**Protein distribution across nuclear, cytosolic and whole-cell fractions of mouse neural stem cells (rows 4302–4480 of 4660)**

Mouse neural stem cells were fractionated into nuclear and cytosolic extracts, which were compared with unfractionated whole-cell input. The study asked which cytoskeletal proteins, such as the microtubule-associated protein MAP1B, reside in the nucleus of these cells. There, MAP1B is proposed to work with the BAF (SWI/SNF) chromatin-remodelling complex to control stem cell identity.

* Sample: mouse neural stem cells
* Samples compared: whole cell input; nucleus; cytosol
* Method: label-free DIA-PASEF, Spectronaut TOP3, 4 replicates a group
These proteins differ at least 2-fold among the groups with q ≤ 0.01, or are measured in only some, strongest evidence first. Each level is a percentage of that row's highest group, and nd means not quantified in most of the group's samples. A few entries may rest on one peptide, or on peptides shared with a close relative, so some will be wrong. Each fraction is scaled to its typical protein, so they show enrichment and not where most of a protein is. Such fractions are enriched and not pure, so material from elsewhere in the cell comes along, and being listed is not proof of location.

| gene | accession | protein name | whole cell input | nucleus | cytosol |
| --- | --- | --- | --- | --- | --- |
| Erlec1 | Q8VEH8 | Endoplasmic reticulum lectin 1 | 71 | 100 | 42 |
| Gigyf2 | Q6Y7W8 | GRB10-interacting GYF protein 2 | 100 | 41 | 96 |
| Znrf1 | Q91V17 | E3 ubiquitin-protein ligase ZNRF1 | 100 | 93 | 42 |
| Cadm2 | Q8BLQ9 | Cell adhesion molecule 2 | 45 | 100 | 39 |
| Rbm12b2 | Q66JV4 | RNA-binding protein 12B-B | 63 | 100 | 45 |
| Rmdn3 | Q3UJU9 | Regulator of microtubule dynamics protein 3 | 100 | 97 | 40 |
| Ppa2 | Q91VM9 | Inorganic pyrophosphatase 2, mitochondrial | 90 | 50 | 100 |
| Brwd1 | Q921C3 | Bromodomain and WD repeat-containing protein 1 | 48 | 100 | 48 |
| Fis1 | Q9CQ92 | Mitochondrial fission 1 protein | 100 | 53 | 36 |
| Gstt2 | Q61133 | Glutathione S-transferase theta-2 | 38 | nd | 100 |
| Tdrkh | Q80VL1 | Tudor and KH domain-containing protein | 77 | 100 | 46 |
| Pan3 | Q640Q5 | PAN2-PAN3 deadenylation complex subunit Pan3 | 89 | 48 | 100 |
| Nudt15 | Q8BG93 | Nucleotide triphosphate diphosphatase NUDT15 | 44 | nd | 100 |
| Lima1 | Q9ERG0 | LIM domain and actin-binding protein 1 | 58 | 100 | 49 |
| Pcna | P17918 | Proliferating cell nuclear antigen | 55 | 48 | 100 |
| Uqcr11 | Q9CPX8 | Cytochrome b-c1 complex subunit 10 | 99 | 100 | 42 |
| Rap1a | P62835 | Ras-related protein Rap-1A | 100 | 86 | 44 |
| Mcm7 | Q61881 | DNA replication licensing factor MCM7 | 70 | 48 | 100 |
| Fmn2 | Q9JL04 | Formin-2 | 42 | 100 | 40 |
| Cct2 | P80314 | T-complex protein 1 subunit beta | 49 | 100 | 50 |
| Zcrb1 | Q9CZ96 | Zinc finger CCHC-type and RNA-binding motif-containing protein 1 | 48 | 100 | 48 |
| Chchd7 | Q8K2Q5 | Coiled-coil-helix-coiled-coil-helix domain-containing protein 7 | 37 | 100 | 42 |
| Ptrh2 | Q8R2Y8 | Peptidyl-tRNA hydrolase 2, mitochondrial | 85 | 100 | 41 |
| Tnrc6c | Q3UHC0 | Trinucleotide repeat-containing gene 6C protein | 78 | 43 | 100 |
| Tgfb2 | P27090 | Transforming growth factor beta-2 proprotein | 65 | 100 | 41 |
| Tspan13 | Q9D8C2 | Tetraspanin-13 | 100 | 43 | 72 |
| Fam210a | Q8BGY7 | Protein FAM210A | 85 | 100 | 43 |
| Robo2 | Q7TPD3 | Roundabout homolog 2 | 59 | 100 | 43 |
| Abcf1 | Q6P542 | ATP-binding cassette sub-family F member 1 | 58 | 48 | 100 |
| Bud13 | Q8R149 | BUD13 homolog | 47 | 100 | 49 |
| Lss | Q8BLN5 | Lanosterol synthase | 100 | 84 | 40 |
| Galk2 | Q68FH4 | N-acetylgalactosamine kinase | 46 | nd | 100 |
| Arfgef2 | A2A5R2 | Brefeldin A-inhibited guanine nucleotide-exchange protein 2 | 100 | 46 | 100 |
| Tia1 | P52912 | Cytotoxic granule associated RNA binding protein TIA1 | 74 | 100 | 48 |
| Gde1 | Q9JL56 | Glycerophosphodiester phosphodiesterase 1 | 64 | 100 | 35 |
| Exosc2 | Q8VBV3 | Exosome complex component RRP4 | 48 | 100 | 66 |
| Lrp1b | Q9JI18 | Low-density lipoprotein receptor-related protein 1B | 49 | 100 | 42 |
| Chac2 | Q9CQG1 | Putative glutathione-specific gamma-glutamylcyclotransferase 2 | 50 | nd | 100 |
| Ccnc | Q62447 | Cyclin-C | 46 | 100 | 40 |
| Arhgap32 | Q811P8 | Rho GTPase-activating protein 32 | 81 | 50 | 100 |
| Rgp1 | Q8BHT7 | RAB6A-GEF complex partner protein 2 | 87 | 47 | 100 |
| Prdm11 | A2AGX3 | PR domain-containing protein 11 | 65 | 100 | 49 |
| Cmss1 | Q9CZT6 | Protein CMSS1 | 45 | 100 | 99 |
| Ctnnd2 | O35927 | Catenin delta-2 | 62 | 100 | 50 |
| Zcchc8 | Q9CYA6 | Zinc finger CCHC domain-containing protein 8 | 47 | 100 | 57 |
| Mrpl42 | Q9CPV3 | Large ribosomal subunit protein mL42 | 100 | 37 | 91 |
| Ccdc9 | Q8VC31 | Coiled-coil domain-containing protein 9 | 60 | 48 | 100 |
| Fxr2 | Q9WVR4 | RNA-binding protein FXR2 | 60 | 40 | 100 |
| Odc1 | P00860 | Ornithine decarboxylase | 62 | 45 | 100 |
| Zfp57 | Q8C6P8 | Zinc finger protein 57 | 55 | 49 | 100 |
| Fgfr2 | P21803 | Fibroblast growth factor receptor 2 | 81 | 100 | 48 |
| Agpat5 | Q9D1E8 | 1-acyl-sn-glycerol-3-phosphate acyltransferase epsilon | 92 | 100 | 43 |
| Adam22 | Q9R1V6 | Disintegrin and metalloproteinase domain-containing protein 22 | 50 | 39 | 100 |
| Atp6ap2 | Q9CYN9 | Renin receptor | 100 | 99 | 43 |
| Znf775 | Q8BI73 | Zinc finger protein 775 | 41 | 100 | nd |
| Snx4 | Q91YJ2 | Sorting nexin-4 | 96 | 50 | 100 |
| Rpp21 | Q8R040 | Ribonuclease P protein subunit p21 | 46 | nd | 100 |
| Mgst1 | Q91VS7 | Microsomal glutathione S-transferase 1 | 72 | 100 | 43 |
| Man1a2 | P39098 | Mannosyl-oligosaccharide 1,2-alpha-mannosidase IB | 72 | 100 | 47 |
| Slc35b2 | Q91ZN5 | Adenosine 3'-phospho 5'-phosphosulfate transporter 1 | 100 | 67 | 44 |
| Ncoa3 | O09000 | Nuclear receptor coactivator 3 | 100 | 43 | 75 |
| Zbtb20 | Q8K0L9 | Zinc finger and BTB domain-containing protein 20 | 46 | 100 | nd |
| Arl5a | Q80ZU0 | ADP-ribosylation factor-like protein 5A | 100 | 45 | 45 |
| Cldn12 | Q9ET43 | Claudin-12 | 53 | 100 | 42 |
| Kif14 | L0N7N1 | Kinesin-like protein KIF14 | 58 | 49 | 100 |
| Timm29 | Q8BGX2 | Mitochondrial import inner membrane translocase subunit Tim29 | 100 | 83 | 47 |
| Ddx11 | Q6AXC6 | ATP-dependent DNA helicase DDX11 | 100 | 48 | 81 |
| Nqo2 | Q9JI75 | Ribosyldihydronicotinamide dehydrogenase [quinone] | 48 | nd | 100 |
| Mtnd4l | P03903 | NADH-ubiquinone oxidoreductase chain 4L | 100 | 80 | 43 |
| Rexo4 | Q6PAQ4 | RNA exonuclease 4 | 100 | 97 | 44 |
| Itga4 | Q00651 | Integrin alpha-4 | 39 | 100 | nd |
| Dnajc19 | Q9CQV7 | Mitochondrial import inner membrane translocase subunit TIM14 | 45 | 100 | 46 |
| Kyat1 | Q8BTY1 | Kynurenine--oxoglutarate transaminase 1 | 40 | 39 | 100 |
| Mical3 | Q8CJ19 | [F-actin]-monooxygenase MICAL3 | 76 | 46 | 100 |
| Mmp14 | P53690 | Matrix metalloproteinase-14 | 57 | 100 | 43 |
| Mier2 | Q3U3N0 | Mesoderm induction early response protein 2 | 44 | 100 | 56 |
| Lrrfip2 | Q91WK0 | Leucine-rich repeat flightless-interacting protein 2 | 57 | 47 | 100 |
| Mus81 | Q91ZJ0 | Structure-specific endonuclease subunit MUS81 | 48 | 100 | 54 |
| Thra | P63058 | Thyroid hormone receptor alpha | 64 | 100 | 48 |
| Golt1b | Q9CR60 | Vesicle transport protein GOT1B | 100 | 91 | 43 |
| Klhl17 | Q6TDP3 | Kelch-like protein 17 | 40 | 100 | 48 |
| Hdac7 | Q8C2B3 | Histone deacetylase 7 | 100 | 41 | 70 |
| Cdk8 | Q8R3L8 | Cyclin-dependent kinase 8 | 59 | 100 | 45 |
| Mfsd2a | Q9DA75 | Sodium-dependent lysophosphatidylcholine symporter 1 | 47 | 100 | nd |
| Rhbdd1 | Q8BHC7 | Rhomboid-related protein 4 | 39 | 42 | 100 |
| Atg2a | Q6P4T0 | Autophagy-related protein 2 homolog A | 88 | 43 | 100 |
| Capn5 | O08688 | Calpain-5 | 47 | 100 | 47 |
| Plcl2 | Q8K394 | Inactive phospholipase C-like protein 2 | 79 | 41 | 100 |
| Oxr1 | Q4KMM3 | Oxidation resistance protein 1 | 100 | 40 | 99 |
| Slc12a5 | Q91V14 | Solute carrier family 12 member 5 | 38 | nd | 100 |
| Dcun1d2 | Q8BZJ7 | DCN1-like protein 2 | 62 | 46 | 100 |
| Camsap1 | A2AHC3 | Calmodulin-regulated spectrin-associated protein 1 | 71 | 49 | 100 |
| Prdm15 | E9Q8T2 | PR domain zinc finger protein 15 | 44 | 100 | nd |
| Sdc1 | P18828 | Syndecan-1 | 70 | 100 | 49 |
| Poglut3 | G5E897 | Protein O-glucosyltransferase 3 | 96 | 100 | 43 |
| Oplah | Q8K010 | 5-oxoprolinase | 49 | nd | 100 |
| Lamtor5 | Q9D1L9 | Ragulator complex protein LAMTOR5 | 64 | 38 | 100 |
| Zmiz1 | Q6P1E1 | Zinc finger MIZ domain-containing protein 1 | 100 | 39 | 67 |
| Uvrag | Q8K245 | UV radiation resistance-associated protein | 97 | 43 | 100 |
| B9d1 | Q9R1S0 | B9 domain-containing protein 1 | 54 | 100 | 45 |
| Zswim9 | Q6DI92 | Uncharacterized protein ZSWIM9 | 42 | 100 | nd |
| Lpp | Q8BFW7 | Lipoma-preferred partner homolog | 100 | 44 | 99 |
| Haus2 | Q9CQS9 | HAUS augmin-like complex subunit 2 | 56 | 100 | 42 |
| Uap1l1 | Q3TW96 | UDP-N-acetylhexosamine pyrophosphorylase-like protein 1 | 57 | 45 | 100 |
| Pcbd1 | P61458 | Pterin-4-alpha-carbinolamine dehydratase | 43 | nd | 100 |
| Mgst3 | Q9CPU4 | Glutathione S-transferase 3, mitochondrial | 100 | 84 | 45 |
| Ccp110 | Q7TSH4 | Centriolar coiled-coil protein of 110 kDa | 66 | 43 | 100 |
| Sumo3 | Q9Z172 | Small ubiquitin-related modifier 3 | 50 | 49 | 100 |
| Cnot10 | Q8BH15 | CCR4-NOT transcription complex subunit 10 | 85 | 48 | 100 |
| Bcas3 | Q8CCN5 | BCAS3 microtubule associated cell migration factor | 100 | 49 | 78 |
| Cln8 | Q9QUK3 | Protein CLN8 | 86 | 100 | 40 |
| Slc25a13 | Q9QXX4 | Electrogenic aspartate/glutamate antiporter SLC25A13, mitochondrial | 100 | 80 | 43 |
| Rgma | Q6PCX7 | Repulsive guidance molecule A | 56 | 100 | 44 |
| Rcn1 | Q05186 | Reticulocalbin-1 | 100 | 84 | 44 |
| Trim37 | Q6PCX9 | E3 ubiquitin-protein ligase TRIM37 | 84 | 40 | 100 |
| Apoo | Q9DCZ4 | MICOS complex subunit Mic26 | 100 | 99 | 45 |
| Rgl2 | Q61193 | Ral guanine nucleotide dissociation stimulator-like 2 | 100 | 49 | 98 |
| Tmem167b | Q80X45 | Protein kish-B | 70 | 100 | 44 |
| Cnnm4 | Q69ZF7 | Metal transporter CNNM4 | 62 | 100 | 40 |
| Comt | O88587 | Catechol O-methyltransferase | 76 | 46 | 100 |
| Dync1i2 | O88487 | Cytoplasmic dynein 1 intermediate chain 2 | 67 | 47 | 100 |
| Nme6 | O88425 | Nucleoside diphosphate kinase 6 | 53 | 100 | 48 |
| Poc1a | Q8JZX3 | POC1 centriolar protein homolog A | 50 | 100 | 68 |
| Elk3 | P41971 | ETS domain-containing protein Elk-3 | 38 | 100 | nd |
| Osbpl2 | Q8BX94 | Oxysterol-binding protein-related protein 2 | 100 | 45 | 84 |
| Snx8 | Q8CFD4 | Sorting nexin-8 | 84 | 43 | 100 |
| Fkbp9 | Q9Z247 | Peptidyl-prolyl cis-trans isomerase FKBP9 | 92 | 100 | 44 |
| Ngly1 | Q9JI78 | Peptide-N(4)-(N-acetyl-beta-glucosaminyl)asparagine amidase | 72 | 42 | 100 |
| Chp1 | P61022 | Calcineurin B homologous protein 1 | 100 | 92 | 46 |
| Ube2w | Q8VDW4 | Ubiquitin-conjugating enzyme E2 W | 76 | 42 | 100 |
| Vwa5a | Q99KC8 | von Willebrand factor A domain-containing protein 5A | 100 | 49 | 91 |
| Fam193b | Q3U2K0 | Protein FAM193B | 64 | 45 | 100 |
| Hspg2 | Q05793 | Basement membrane-specific heparan sulfate proteoglycan core protein | 47 | 100 | 67 |
| Slc44a2 | Q8BY89 | Choline transporter-like protein 2 | 100 | 43 | 50 |
| Epb41l2 | O70318 | Band 4.1-like protein 2 | 83 | 100 | 49 |
| Chchd3 | Q9CRB9 | MICOS complex subunit Mic19 | 100 | 40 | 50 |
| Yipf5 | Q9EQQ2 | Protein YIPF5 | 100 | 100 | 48 |
| Galnt1 | O08912 | Polypeptide N-acetylgalactosaminyltransferase 1 | 100 | 97 | 45 |
| Pdia6 | Q922R8 | Protein disulfide-isomerase A6 | 82 | 100 | 40 |
| Kif13a | Q9EQW7 | Kinesin-like protein KIF13A | 97 | 46 | 100 |
| Vma22 | Q8VE99 | Vacuolar ATPase assembly protein VMA22 | 84 | 46 | 100 |
| Mrpl17 | Q9D8P4 | Large ribosomal subunit protein bL17m | 78 | 100 | 46 |
| Zhx1 | P70121 | Zinc fingers and homeoboxes protein 1 | 44 | 100 | 74 |
| Trim32 | Q8CH72 | E3 ubiquitin-protein ligase TRIM32 | 100 | 49 | 85 |
| Nfat5 | Q9WV30 | Nuclear factor of activated T-cells 5 | 43 | 100 | 75 |
| Zbtb8os | Q505B7 | Protein archease | 48 | 63 | 100 |
| Reck | Q9Z0J1 | Reversion-inducing cysteine-rich protein with Kazal motifs | 75 | 100 | 42 |
| Csnk1g2 | Q8BVP5 | Casein kinase I isoform gamma-2 | 42 | 100 | 49 |
| Jcad | Q5DTX6 | Junctional cadherin 5-associated protein | 44 | 100 | nd |
| Gtf2a2 | Q80ZM7 | Transcription initiation factor IIA subunit 2 | 71 | 45 | 100 |
| Ddb2 | Q99J79 | DNA damage-binding protein 2 | 41 | 100 | 68 |
| Atp1a3 | Q6PIC6 | Sodium/potassium-transporting ATPase subunit alpha-3 | 61 | 100 | 41 |
| Cdh13 | Q9WTR5 | Cadherin-13 | 44 | 100 | 47 |
| Pdik1l | Q8QZR7 | Serine/threonine-protein kinase PDIK1L | 42 | 100 | nd |
| Col15a1 | O35206 | Collagen alpha-1(XV) chain | 52 | 100 | 42 |
| Shtn1 | Q8K2Q9 | Shootin-1 | 46 | nd | 100 |
| Slc25a37 | Q920G8 | Mitoferrin-1 | 43 | 100 | nd |
| Slc25a12 | Q8BH59 | Electrogenic aspartate/glutamate antiporter SLC25A12, mitochondrial | 100 | 87 | 42 |
| Mgat2 | Q921V5 | Alpha-1,6-mannosyl-glycoprotein 2-beta-N-acetylglucosaminyltransferase | 70 | 100 | 41 |
| Cox7c | P17665 | Cytochrome c oxidase subunit 7C, mitochondrial | 100 | 82 | 39 |
| Naprt | Q8CC86 | Nicotinate phosphoribosyltransferase | 40 | nd | 100 |
| Slc31a1 | Q8K211 | High affinity copper uptake protein 1 | 99 | 100 | 46 |
| Abhd4 | Q8VD66 | (Lyso)-N-acylphosphatidylethanolamine lipase | 100 | 64 | 46 |
| Odr4 | Q4PJX1 | Protein odr-4 homolog | 82 | 100 | 47 |
| Pcif1 | P59114 | mRNA (2'-O-methyladenosine-N(6)-)-methyltransferase | 77 | 47 | 100 |
| Xpo4 | Q9ESJ0 | Exportin-4 | 74 | 50 | 100 |
| Pxylp1 | Q8BHA9 | 2-phosphoxylose phosphatase 1 | 100 | 98 | 47 |
| Cwc15 | Q9JHS9 | Spliceosome-associated protein CWC15 homolog | 59 | 100 | 49 |
| Rsrc2 | A2RTL5 | Arginine/serine-rich coiled-coil protein 2 | 100 | 66 | 47 |
| Mex3d | Q3UE17 | RNA-binding protein MEX3D | 86 | 46 | 100 |
| Steep1 | Q8VDP2 | STING ER exit protein | 50 | 100 | 55 |
| Rpl37 | Q9D823 | Large ribosomal subunit protein eL37 | 68 | 42 | 100 |
| Atad1 | Q9D5T0 | Outer mitochondrial transmembrane helix translocase | 92 | 100 | 44 |
| Cit | P49025 | Citron Rho-interacting kinase | 49 | 100 | 64 |
| Cops3 | O88543 | COP9 signalosome complex subunit 3 | 70 | 47 | 100 |
| Comtd1 | Q8BIG7 | Catechol O-methyltransferase domain-containing protein 1 | 100 | 90 | 46 |
| Mapk8ip2 | Q9ERE9 | C-Jun-amino-terminal kinase-interacting protein 2 | 62 | 47 | 100 |
| Kgd4 | Q9CQX8 | Alpha-ketoglutarate dehydrogenase component 4 | 100 | 42 | 86 |
| Slc25a15 | Q9WVD5 | Mitochondrial ornithine transporter 1 | 56 | 100 | 44 |